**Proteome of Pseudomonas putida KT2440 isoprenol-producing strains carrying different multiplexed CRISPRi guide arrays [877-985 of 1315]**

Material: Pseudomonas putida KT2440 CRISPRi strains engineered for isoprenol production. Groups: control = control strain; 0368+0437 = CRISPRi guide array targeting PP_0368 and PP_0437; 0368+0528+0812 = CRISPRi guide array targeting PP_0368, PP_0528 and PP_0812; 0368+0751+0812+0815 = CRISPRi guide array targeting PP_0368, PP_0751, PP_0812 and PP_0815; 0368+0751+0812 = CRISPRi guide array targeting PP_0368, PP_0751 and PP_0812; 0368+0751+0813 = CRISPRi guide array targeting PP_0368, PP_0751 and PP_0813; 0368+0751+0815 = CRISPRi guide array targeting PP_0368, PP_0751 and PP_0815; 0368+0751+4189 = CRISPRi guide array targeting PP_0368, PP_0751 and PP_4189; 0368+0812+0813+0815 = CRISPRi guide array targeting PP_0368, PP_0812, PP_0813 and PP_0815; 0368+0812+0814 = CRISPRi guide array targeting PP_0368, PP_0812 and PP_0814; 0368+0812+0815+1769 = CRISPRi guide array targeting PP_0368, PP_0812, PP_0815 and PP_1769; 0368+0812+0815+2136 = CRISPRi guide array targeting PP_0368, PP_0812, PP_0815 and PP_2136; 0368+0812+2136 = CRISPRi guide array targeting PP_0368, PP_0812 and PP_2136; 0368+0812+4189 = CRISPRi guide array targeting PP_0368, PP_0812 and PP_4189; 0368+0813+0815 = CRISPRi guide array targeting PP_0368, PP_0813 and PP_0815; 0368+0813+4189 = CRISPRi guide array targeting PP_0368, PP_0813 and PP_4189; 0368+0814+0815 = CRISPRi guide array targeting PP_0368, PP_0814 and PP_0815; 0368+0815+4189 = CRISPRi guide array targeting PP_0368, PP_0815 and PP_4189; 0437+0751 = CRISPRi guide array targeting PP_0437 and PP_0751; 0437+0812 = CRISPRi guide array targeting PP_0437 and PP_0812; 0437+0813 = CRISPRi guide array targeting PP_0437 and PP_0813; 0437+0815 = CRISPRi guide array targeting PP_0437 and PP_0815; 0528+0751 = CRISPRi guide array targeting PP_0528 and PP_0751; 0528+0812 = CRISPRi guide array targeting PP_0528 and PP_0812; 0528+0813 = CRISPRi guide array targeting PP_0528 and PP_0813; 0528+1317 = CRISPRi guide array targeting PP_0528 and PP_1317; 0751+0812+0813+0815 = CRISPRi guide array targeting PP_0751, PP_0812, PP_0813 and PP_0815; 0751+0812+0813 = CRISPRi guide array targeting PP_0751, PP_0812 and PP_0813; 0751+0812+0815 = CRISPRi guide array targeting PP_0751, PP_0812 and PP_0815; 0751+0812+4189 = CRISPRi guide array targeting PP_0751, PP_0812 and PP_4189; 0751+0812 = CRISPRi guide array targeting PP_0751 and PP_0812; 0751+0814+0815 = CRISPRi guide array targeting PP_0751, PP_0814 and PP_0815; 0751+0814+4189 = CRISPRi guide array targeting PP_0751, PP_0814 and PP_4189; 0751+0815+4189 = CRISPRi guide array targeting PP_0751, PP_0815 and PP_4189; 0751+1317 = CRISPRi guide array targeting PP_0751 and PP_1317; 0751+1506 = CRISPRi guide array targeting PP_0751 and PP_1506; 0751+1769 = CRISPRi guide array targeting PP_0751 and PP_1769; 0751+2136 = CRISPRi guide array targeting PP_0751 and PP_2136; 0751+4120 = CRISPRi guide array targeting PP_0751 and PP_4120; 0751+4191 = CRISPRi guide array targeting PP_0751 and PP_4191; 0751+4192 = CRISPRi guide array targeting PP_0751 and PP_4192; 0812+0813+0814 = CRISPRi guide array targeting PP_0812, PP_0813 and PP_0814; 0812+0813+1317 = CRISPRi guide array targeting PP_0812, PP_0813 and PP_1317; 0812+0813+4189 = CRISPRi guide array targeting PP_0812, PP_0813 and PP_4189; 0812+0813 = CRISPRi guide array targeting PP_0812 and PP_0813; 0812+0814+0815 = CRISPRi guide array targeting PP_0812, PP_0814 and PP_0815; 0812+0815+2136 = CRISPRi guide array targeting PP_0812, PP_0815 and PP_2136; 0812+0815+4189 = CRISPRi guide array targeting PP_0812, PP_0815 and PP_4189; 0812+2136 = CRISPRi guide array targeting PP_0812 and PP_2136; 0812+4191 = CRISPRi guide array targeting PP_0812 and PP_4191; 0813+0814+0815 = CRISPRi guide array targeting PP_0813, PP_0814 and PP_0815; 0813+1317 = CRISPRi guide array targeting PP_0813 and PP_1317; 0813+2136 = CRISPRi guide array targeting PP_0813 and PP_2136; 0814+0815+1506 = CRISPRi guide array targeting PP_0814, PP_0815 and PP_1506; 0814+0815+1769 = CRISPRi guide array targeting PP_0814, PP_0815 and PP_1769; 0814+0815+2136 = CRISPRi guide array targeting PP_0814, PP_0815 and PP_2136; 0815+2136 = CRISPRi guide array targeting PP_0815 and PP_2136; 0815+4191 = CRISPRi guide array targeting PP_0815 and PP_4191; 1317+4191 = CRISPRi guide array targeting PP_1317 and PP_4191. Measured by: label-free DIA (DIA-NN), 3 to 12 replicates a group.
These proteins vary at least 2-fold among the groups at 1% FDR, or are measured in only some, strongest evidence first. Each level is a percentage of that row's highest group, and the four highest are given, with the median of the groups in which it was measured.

symbol	description	levels
katA	Catalase	0751+2136 (100), 0751+1317 (94), 0751+0812+0813+0815 (73), 0368+0437 (69), median of 58 (29)
PP_2306	Lipoprotein	0368+0751+0815 (100), 0437+0813 (100), 0368+0813+0815 (98), 0751+0812+0815 (98), median of 59 (69)
PP_2140	PasA protein	0751+2136 (100), 0751+1317 (85), 0368+0815+4189 (67), 0751+0814+0815 (63), median of 58 (37)
PP_5292	Catabolite repression control protein	0812+4191 (100), 0751+0812 (93), 0751+1769 (89), 0751+4120 (89), median of 59 (75)
PP_5279	(S)-ureidoglycine aminohydrolase cupin domain-containing protein	0368+0528+0812 (100), 0751+1506 (93), 0751+1769 (92), 0437+0751 (80), median of 59 (58)
PP_0122	DUF2782 domain-containing protein	0528+0813 (100), 0528+1317 (95), 0437+0751 (92), 0814+0815+1769 (84), median of 58 (49)
PP_3563	SCP domain-containing protein	0812+4191 (100), 0368+0528+0812 (80), 0814+0815+1506 (78), 0437+0815 (71), median of 38 (32)
parE	DNA topoisomerase 4 subunit B	0368+0812+0814 (100), 0368+0751+0812 (96), 0812+0813+0814 (93), 0813+1317 (92), median of 59 (73)
PP_5100	dITP/XTP pyrophosphatase	0812+0813+1317 (100), 0528+0812 (94), 0812+0815+2136 (92), 0368+0812+2136 (92), median of 59 (62)
PP_3802	Cation ABC transporter, ATP-binding protein	0368+0815+4189 (100), 0368+0751+0812+0815 (94), 0368+0812+2136 (91), 0368+0813+0815 (77), median of 29 (35)
dapF	Diaminopimelate epimerase	0368+0815+4189 (100), 0812+0813 (98), 0368+0751+4189 (96), 0751+1769 (95), median of 59 (38)
gyrB	DNA gyrase subunit B	0368+0813+4189 (100), 0751+1317 (97), 0368+0812+2136 (90), 0437+0751 (90), median of 59 (67)
trmA	tRNA/tmRNA (uracil-C(5))-methyltransferase	0751+4120 (100), 0751+4191 (82), 0812+4191 (80), 0815+4191 (77), median of 59 (60)
PP_4018	Acetyltransferase, GNAT family	0751+2136 (100), 0751+1317 (73), 0368+0815+4189 (71), control (70), median of 35 (31)
PP_4720	RNA binding protein	0368+0812+2136 (100), 0368+0813+4189 (97), 0812+0813+1317 (92), 0751+0814+4189 (92), median of 59 (75)
degS	Probable periplasmic serine endoprotease DegP-like	0751+0812+4189 (100), 0812+0814+0815 (97), 0751+1506 (96), 0368+0812+2136 (95), median of 52 (63)
PP_4987	Chemotaxis protein	0751+1769 (100), 0812+4191 (94), 0437+0751 (92), 0751+4120 (92), median of 51 (30)
tpx	Thiol peroxidase	0528+0751 (100), 0813+2136 (97), 0528+0813 (96), 0751+1769 (91), median of 59 (58)
livF-I	High-affinity branched-chain amino acid transport ATP-binding protein	0751+0812+0815 (100), 0812+0813+0814 (100), 0751+0812+4189 (93), 0812+0815+4189 (91), median of 59 (69)
dppA-I	Dipeptide ABC transporter-periplasmic binding protein	0812+0813+4189 (100), 0528+1317 (99), 0812+4191 (88), 0813+2136 (87), median of 52 (45)
PP_3359	Hydroxycinnamic acid degradation regulator	0812+4191 (100), 0815+2136 (98), 0812+0814+0815 (87), 0751+0814+0815 (80), median of 55 (59)
PP_4164	Alpha/beta hydrolase	0368+0815+4189 (100), 0812+0815+2136 (83), 0751+2136 (77), 0368+0812+2136 (69), median of 42 (35)
PP_2093	NasT	0751+4120 (100), 0437+0813 (94), 0813+0814+0815 (89), 0528+0813 (88), median of 55 (67)
PP_0017	Transcriptional regulator	control (100), 0814+0815+1769 (99), 0751+2136 (99), 0751+4192 (86), median of 59 (60)
pdxB	Erythronate-4-phosphate dehydrogenase	0437+0812 (100), 0528+0812 (91), 0815+2136 (89), 0751+0812+0815 (87), median of 59 (66)
kauB	4-guanidinobutyraldehyde dehydrogenase	0437+0813 (100), 0528+0751 (96), 0813+1317 (87), 0751+0814+4189 (85), median of 59 (63)
recD	RecBCD enzyme subunit RecD	0751+4191 (100), 0814+0815+1506 (73), 0815+2136 (72), 0368+0751+4189 (69), median of 58 (28)
PP_3785	Uncharacterized protein	0368+0815+4189 (100), 0814+0815+1506 (89), 0812+0815+4189 (57), 0751+0815+4189 (54), median of 10 (26)
metN1	Methionine import ATP-binding protein MetN 1	1317+4191 (100), 0751+4192 (96), 0812+4191 (95), 0751+4191 (94), median of 59 (66)
dxs	1-deoxy-D-xylulose-5-phosphate synthase	0812+4191 (100), 0751+4191 (85), 0751+0812+0813 (80), 0751+4192 (79), median of 59 (61)
nicR	HTH-type transcriptional repressor NicR	0812+0813+1317 (100), 0812+0815+4189 (99), 0751+0812+4189 (97), 0812+0815+2136 (81), median of 58 (58)
PP_4293	Nucleoside-specific outer membrane channel protein Tsx	0368+0813+4189 (100), 0751+2136 (93), 0812+4191 (93), 0812+0813+4189 (88), median of 59 (63)
tas	NAD(P)-linked reductase	0815+2136 (100), 0528+0751 (98), 0751+0812+0815 (97), 0812+0813+0814 (95), median of 59 (79)
PP_1737	ABC transporter	0437+0812 (100), 0437+0815 (95), 0814+0815+1506 (94), 0815+2136 (94), median of 54 (60)
thiE	Thiamine-phosphate synthase	0437+0815 (100), 0528+0812 (96), 0368+0751+0812+0815 (94), 0812+0813+4189 (93), median of 59 (73)
nuoA	NADH-quinone oxidoreductase subunit A	0814+0815+1769 (100), 0437+0751 (100), 0815+4191 (93), 0368+0813+4189 (93), median of 58 (54)
PP_4669	OmpA family protein	0814+0815+1506 (100), 0368+0812+0813+0815 (86), 0528+0812 (82), 0815+2136 (77), median of 55 (48)
qor-I	Quinone oxidoreductase	0368+0814+0815 (100), 0812+0813+0814 (95), 0814+0815+1506 (94), 0437+0813 (93), median of 59 (75)
PP_4562	Uncharacterized protein	0812+4191 (100), 1317+4191 (95), 0368+0813+4189 (89), 0751+0814+4189 (88), median of 59 (62)
gpx	Glutathione peroxidase	0368+0751+0812+0815 (100), 0368+0528+0812 (97), 0812+0815+4189 (91), 0813+1317 (91), median of 59 (67)
PP_2036	4-hydroxy-tetrahydrodipicolinate synthase	0751+4192 (100), 0751+1506 (86), 0812+0813 (80), 0437+0751 (74), median of 54 (35)
alr	Broad specificity amino-acid racemase	0814+0815+2136 (100), 0368+0528+0812 (88), 0368+0751+0815 (82), 0751+2136 (77), median of 51 (52)
apaH	Bis(5'-nucleosyl)-tetraphosphatase, symmetrical	1317+4191 (100), 0751+0812+0815 (96), 0813+0814+0815 (93), 0368+0751+0815 (86), median of 59 (59)
murU	N-acetylmuramate alpha-1-phosphate uridylyltransferase	0751+1317 (100), 0368+0751+0813 (86), 0368+0751+0815 (85), 0437+0815 (83), median of 57 (57)
kefA	Mechanosensitive channel protein, intermediate (Smaller, MscS-like) conductance, K+ efflux	0751+0815+4189 (100), 0751+4120 (92), 0368+0815+4189 (90), 0813+0814+0815 (88), median of 57 (53)
cpo	Non-heme chloroperoxidase	0814+0815+1769 (100), 0368+0814+0815 (100), 0812+0813+0814 (99), 0751+0812+0813 (88), median of 49 (60)
argB	Acetylglutamate kinase	0368+0812+2136 (100), 0528+0751 (95), 0368+0751+4189 (88), 0751+4191 (86), median of 59 (63)
PP_3227	Transcriptional regulator, LysR family	0751+2136 (100), 1317+4191 (84), 0814+0815+2136 (72), 0751+0812+0813+0815 (68), median of 48 (38)
PP_2436	Transcriptional regulator, LysR family	0813+2136 (100), 0528+0812 (98), 0812+0813 (96), 0751+2136 (90), median of 58 (50)
cpoB	Cell division coordinator CpoB	0528+0813 (100), 0751+4120 (86), 0437+0812 (77), 0528+1317 (77), median of 59 (54)
PP_1492	histidine kinase	0812+0813+1317 (100), 0368+0812+0813+0815 (96), 0368+0812+0815+2136 (90), 0437+0812 (80), median of 23 (67)
ppk	Polyphosphate kinase	0751+0812+0813 (100), 0751+4192 (95), 0751+0812+0813+0815 (90), 0815+4191 (87), median of 59 (68)
PP_1363	Tetratricopeptide repeat protein	0528+0751 (100), 0751+0812 (78), 0528+0813 (77), 0368+0812+2136 (51), median of 46 (26)
ppa	Inorganic pyrophosphatase	0528+0813 (100), 0528+1317 (92), 0751+1769 (89), 0751+0812 (84), median of 59 (57)
fabD	Malonyl CoA-acyl carrier protein transacylase	0437+0751 (100), 0437+0813 (97), 0528+0813 (95), 0751+1769 (91), median of 59 (66)
PP_4633	SMc04008-like domain-containing protein	0368+0751+0812 (100), 0368+0751+0813 (100), 0368+0814+0815 (100), 0368+0812+0814 (99), median of 59 (62)
PP_1663	Dehydrogenase	0751+4192 (100), 0751+4191 (92), 0368+0812+4189 (92), 1317+4191 (91), median of 59 (67)
PP_5721	TIGR02449 family protein	0528+1317 (100), 0751+4120 (93), 0812+0815+4189 (84), 0751+0814+0815 (82), median of 53 (56)
yghU	GSH-dependent disulfide bond oxidoreductase	0368+0813+0815 (100), 0437+0815 (95), 0368+0751+0815 (95), 0812+0813+4189 (89), median of 59 (60)
zapE	Cell division protein ZapE	0368+0813+4189 (100), 0368+0812+2136 (99), 0368+0437 (86), control (86), median of 59 (66)
cc	Cytochrome c4	0812+0815+4189 (100), 0812+0814+0815 (98), 0368+0751+0815 (90), 0812+0813+0814 (87), median of 50 (50)
PP_5618	Cro/CI transcriptional regulator	0812+4191 (100), 0815+2136 (96), 0813+0814+0815 (94), 0528+0751 (90), median of 52 (64)
PP_3128	Exopolysaccharide biosynthesis/transport protein	0813+0814+0815 (100), 0812+0814+0815 (93), 0368+0814+0815 (86), 0528+1317 (84), median of 59 (61)
gloB	Hydroxyacylglutathione hydrolase	0751+0812+0815 (100), 0751+1506 (95), 0751+0812+0813 (91), 0815+4191 (86), median of 59 (58)
PP_2867	Pyridine nucleotide-disulphide oxidoreductase family protein	0815+2136 (100), 0437+0815 (94), 0437+0812 (82), 0437+0813 (81), median of 59 (56)
PP_2258	Sensory box protein	0751+0814+4189 (100), 0812+0813+1317 (97), 0528+0813 (92), 0814+0815+1769 (83), median of 58 (40)
PP_0002	Uncharacterized protein PP_0002	0368+0751+4189 (100), 0368+0812+0814 (93), 0368+0812+2136 (88), 0368+0813+4189 (85), median of 59 (42)
PP_0620	GntR family transcriptional regulator	0751+0812+0815 (100), 0751+0812+0813 (41), 0437+0751 (34), 0751+1317 (27), median of 7 (27)
PP_5229	DUF484 family protein	0528+0751 (100), 0812+0813+1317 (98), 0528+1317 (89), 0368+0813+0815 (88), median of 59 (65)
PP_1842	Glutamine amidotransferase, class I	0815+2136 (100), 0813+0814+0815 (95), 0437+0815 (90), 0814+0815+1506 (87), median of 59 (47)
PP_3484	Response regulator receiver protein	0814+0815+1506 (100), 0815+4191 (58), 0368+0528+0812 (50), 0812+4191 (48), median of 56 (26)
sdhC	Succinate dehydrogenase cytochrome b556 subunit	0751+0812+0813 (100), 0814+0815+1769 (93), 0528+0751 (85), 0751+1317 (84), median of 59 (50)
xseB	Exodeoxyribonuclease 7 small subunit	0437+0813 (100), 0437+0751 (75), 0437+0812 (60), 0812+4191 (59), median of 53 (36)
trx	Thioredoxin	0812+0815+4189 (100), 0368+0812+2136 (93), 0528+0751 (90), 0812+0813+1317 (89), median of 59 (70)
ubiJ	Ubiquinone biosynthesis accessory factor UbiJ	0812+0813+4189 (100), 0528+0812 (94), 0751+0814+4189 (92), 0368+0812+0814 (92), median of 57 (17)
PP_1113	cysteine synthase	0528+1317 (100), 0528+0813 (98), 0528+0812 (91), 0528+0751 (90), median of 59 (72)
PP_0183	Glutathione S-transferase	0437+0812 (100), 0437+0815 (98), 0368+0751+4189 (95), 0437+0751 (95), median of 59 (68)
ycgM	Isomerase/hydrolase	0528+0813 (100), 0751+1769 (94), 0815+2136 (88), 0814+0815+1506 (87), median of 59 (56)
PP_3651	histidine kinase	0813+0814+0815 (100), 0815+2136 (83), 0812+0814+0815 (83), 0751+0812+0813 (74), median of 52 (32)
PP_3415	Transcriptional regulator, LacI family	0751+1317 (100), 0751+1506 (88), 0815+4191 (87), 0812+4191 (87), median of 59 (56)
PP_2827	Alcohol dehydrogenase, zinc-containing	0368+0751+0815 (100), 0368+0751+0812+0815 (96), 0812+0814+0815 (94), 0368+0812+2136 (92), median of 59 (62)
crp	DNA-binding transcriptional dual regulator	0751+2136 (100), 0528+1317 (97), 0751+0812 (92), 0812+2136 (92), median of 48 (69)
flgF	Flagellar basal-body rod protein FlgF	0751+2136 (100), 0751+1317 (82), 0751+0812+0813+0815 (82), 0751+0812+0815 (43), median of 28 (23)
PP_4261	Cation-transporting P-type ATPase	0751+0812+0815 (100), 0751+0812+0813 (68), 0813+0814+0815 (65), 0812+0814+0815 (64), median of 45 (23)
PP_0594	Transcriptional regulator, TetR family	0368+0812+0815+2136 (100), 0812+0813+4189 (16), 0812+0813+0814 (15), 0368+0814+0815 (13), median of 5 (15)
yejA	Microcin C transporter-periplasmic binding protein	0814+0815+2136 (100), 0368+0814+0815 (92), 0815+2136 (91), 0437+0815 (85), median of 59 (51)
PP_3693	Transcriptional regulator MvaT, P16 subunit	0812+0814+0815 (100), 0751+1317 (93), 0751+0812+0815 (88), 0368+0812+0815+1769 (88), median of 59 (59)
PP_1876	ATP/GTP-binding protein of the AAA+ family	0528+0751 (100), 0814+0815+1769 (89), 0528+1317 (88), 0528+0812 (85), median of 59 (64)
PP_4983	Tryptophan 2-monooxygenase	0815+4191 (100), 0751+4192 (74), 0751+1506 (70), 0437+0812 (68), median of 59 (43)
PP_4652	Membrane protein	0368+0751+0813 (100), 0813+0814+0815 (98), 0368+0814+0815 (80), 0368+0812+0814 (79), median of 49 (56)
dacB	D-alanyl-D-alanine carboxypeptidase	0751+0812+0815 (100), 0368+0751+0812+0815 (92), 0437+0813 (92), 0368+0814+0815 (91), median of 59 (75)
PP_3135	Glycosyl transferase	0815+2136 (100), 0368+0815+4189 (99), 0813+0814+0815 (96), 0812+0814+0815 (95), median of 59 (67)
PP_0613	Amidase family protein	0751+0812+0815 (100), 0437+0751 (76), 0368+0437 (69), 0368+0812+0815+1769 (53), median of 45 (30)
PP_4399	Glutamine synthetase	0812+0813+4189 (100), 0368+0812+2136 (91), 0528+0812 (91), 0751+0814+4189 (79), median of 54 (36)
copB-II	Copper resistance protein B	0813+2136 (100), 0814+0815+1506 (98), 0751+4120 (98), 0368+0812+0815+2136 (95), median of 59 (60)
moeA	Molybdopterin molybdenumtransferase	0528+0812 (100), 0812+0813+0814 (92), 0368+0814+0815 (87), 0368+0751+0812 (87), median of 59 (53)
PP_0254	Thioesterase	0812+0814+0815 (100), 0812+0813+4189 (94), 0368+0813+0815 (90), 0813+0814+0815 (89), median of 36 (61)
PP_1845	Enoyl-CoA hydratase/isomerase family protein	0814+0815+2136 (100), 0814+0815+1506 (97), 0368+0751+0813 (95), 0813+2136 (94), median of 59 (79)
rhlB	ATP-dependent RNA helicase RhlB	0814+0815+1506 (100), 0751+0812+0815 (98), 0751+4191 (96), 0751+0812+0813 (95), median of 59 (72)
PP_0582	Thiolase family protein	0751+4191 (100), 0368+0751+4189 (87), 0814+0815+1506 (74), 0437+0813 (68), median of 53 (44)
nspC	Carboxynorspermidine/carboxyspermidine decarboxylase	0368+0812+2136 (100), control (95), 0751+1506 (91), 0815+4191 (84), median of 59 (70)
PP_0116	Lipoprotein	0528+0813 (100), 0437+0813 (93), 0751+0812+0813 (88), 0368+0437 (83), median of 59 (58)
PP_4583	Peptidase	0751+0812+0815 (100), 0813+0814+0815 (96), 0368+0751+4189 (94), 0368+0812+2136 (93), median of 59 (68)
vacJ	VacJ lipoprotein	0437+0812 (100), 0437+0815 (90), 0368+0812+0815+2136 (81), 0368+0751+0815 (80), median of 59 (60)
uvrB	UvrABC system protein B	0815+2136 (100), 0751+0812+0813+0815 (91), 0528+1317 (81), 0751+4192 (80), median of 59 (55)
PP_0140	Mce/MlaD domain-containing protein	0528+0751 (100), 0813+2136 (91), 0814+0815+1769 (86), 0814+0815+1506 (85), median of 59 (59)
PP_0893	ThiJ/PfpI family protein	0814+0815+1769 (100), 0751+0812+0813+0815 (99), 0812+0813+4189 (95), 0368+0812+0814 (93), median of 57 (70)
PP_1631	AMP nucleosidase	0751+1769 (100), 0437+0812 (98), 0368+0751+0815 (97), 0528+1317 (85), median of 40 (56)
tolR	Tol-Pal system protein TolR	0812+4191 (100), 0751+0812 (90), 0812+0813 (89), 0813+2136 (87), median of 58 (60)